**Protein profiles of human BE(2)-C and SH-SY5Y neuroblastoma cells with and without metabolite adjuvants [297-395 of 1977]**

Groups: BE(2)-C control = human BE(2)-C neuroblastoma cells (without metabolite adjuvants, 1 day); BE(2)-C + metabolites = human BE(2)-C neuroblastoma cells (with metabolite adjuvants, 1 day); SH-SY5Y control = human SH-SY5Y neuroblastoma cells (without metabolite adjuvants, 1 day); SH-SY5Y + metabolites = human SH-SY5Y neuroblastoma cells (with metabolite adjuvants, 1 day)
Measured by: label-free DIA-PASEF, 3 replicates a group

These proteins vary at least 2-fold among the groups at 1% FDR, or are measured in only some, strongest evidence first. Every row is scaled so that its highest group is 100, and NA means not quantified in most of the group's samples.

gene name,accession,BE(2)-C control,BE(2)-C + metabolites,SH-SY5Y control,SH-SY5Y + metabolites
GM2A,P17900,20,23,100,100
ATPAF1,Q5TC12,100,87,30,31
EIF4EBP1,Q13541,40,33,100,11
RPS6KA6,Q9UK32,100,87,19,18
COQ7,Q99807,100,86,32,29
TARBP2,Q15633,100,100,28,39
MAN1A1,P33908,90,100,24,58
VDAC1,P21796,100,90,38,31
SIAE,Q9HAT2,30,27,100,92
WIPF1,O43516,26,23,100,91
MVP,Q14764,14,14,96,100
CADM2,Q8N3J6,100,96,35,16
SCO2,O43819,100,92,32,28
B3GLCT,Q6Y288,29,24,83,100
LMO3,Q8TAP4,13,12,100,96
TRADD,Q15628,26,19,89,100
ARPC1B,O15143,34,35,98,100
HMGN5,P82970,100,92,16,20
PTDSS1,P48651,100,100,28,41
KIDINS220,Q9ULH0,100,95,32,43
FARSB,Q9NSD9,98,100,38,33
AAK1,Q2M2I8,31,29,88,100
MSH6,P52701,32,34,95,100
BCL2L13,Q9BXK5,100,95,37,32
SCD,O00767,80,100,23,26
AKR1C3,P42330,77,100,31,37
EPM2AIP1,Q7L775,29,26,100,87
FHL3,Q13643,22,22,79,100
MSMO1,Q15800,100,97,30,37
SLC7A2,P52569,81,100,21,25
MPC2,O95563,100,87,28,32
SUMF2,Q8NBJ7,39,33,100,99
MFAP2,P55001,14,17,100,87
BCAT2,O15382,100,92,38,30
OXSR1,O95747,28,31,84,100
CCND1,P24385,91,100,22,50
PTGES2,Q9H7Z7,100,90,33,31
ARPIN,Q7Z6K5,30,27,100,92
PEAK1,Q9H792,16,21,50,100
ATP1A4,Q13733,99,100,31,39
TENM3,Q9P273,100,98,29,29
TIMM44,O43615,100,94,37,33
DCLK2,Q8N568,24,26,88,100
TAGLN3,Q9UI15,37,30,100,88
RABL2A,Q9UBK7,29,19,84,100
MYL12B,O14950,33,27,57,100
TTLL12,Q14166,91,100,33,34
DNAJC1,Q96KC8,100,98,31,34
EPHX1,P07099,32,33,89,100
MRS2,Q9HD23,100,81,24,16
MT-CO1,P00395,100,86,22,49
ACSL4,O60488,93,100,32,43
SYNGR3,O43761,26,28,100,89
PLK1,P53350,93,100,32,51
ELAVL4,P26378,38,34,100,90
NACAD,O15069,36,31,100,90
SFXN4,Q6P4A7,100,93,38,27
HEBP1,Q9NRV9,25,26,82,100
ASB6,Q9NWX5,93,100,26,31
MPP1,Q00013,93,100,25,33
SLC39A14,Q15043,100,74,31,30
SIGMAR1,Q99720,100,96,26,30
ABR,Q12979,32,29,98,100
LONP1,P36776,100,96,42,33
SLC25A26,Q70HW3,100,85,19,23
TP53I11,O14683,22,29,100,100
ITPK1,Q13572,97,100,33,30
ALDH1B1,P30837,100,94,37,32
LDLR,P01130,83,100,20,47
FMNL3,Q8IVF7,29,28,98,100
BCL2,P10415,23,24,57,100
MAGED2,Q9UNF1,35,35,83,100
PRR36,Q9H6K5,25,15,100,62
ACTL6B,O94805,20,20,100,58
SRPRB,Q9Y5M8,100,91,38,33
SBF2,Q86WG5,39,28,100,100
FTL,P02792,60,100,22,35
EFNB2,P52799,95,100,31,28
LIPA,P38571,95,100,24,53
IDH3A,P50213,100,94,37,34
TOM1L1,O75674,20,15,100,76
FMNL2,Q96PY5,23,26,100,86
MIA2,Q96PC5,97,100,36,30
PSMB8,P28062,15,NA,100,89
DICER1,Q9UPY3,97,100,34,39
ACLY,P53396,100,97,35,34
YIF1B,Q5BJH7,28,32,79,100
GYG1,P46976,100,99,37,37
IDH3G,P51553,100,93,39,31
APEH,P13798,34,38,100,94
PIP4P2,Q8N4L2,93,100,27,29
PRKRA,O75569,34,40,100,94
HSD17B12,Q53GQ0,100,98,36,35
GRPEL1,Q9HAV7,100,89,38,30
ALCAM,Q13740,100,94,31,30
KDSR,Q06136,30,31,100,93
CRK,P46108,33,34,94,100
BSG,P35613,100,98,30,29
EEF2K,O00418,88,100,25,43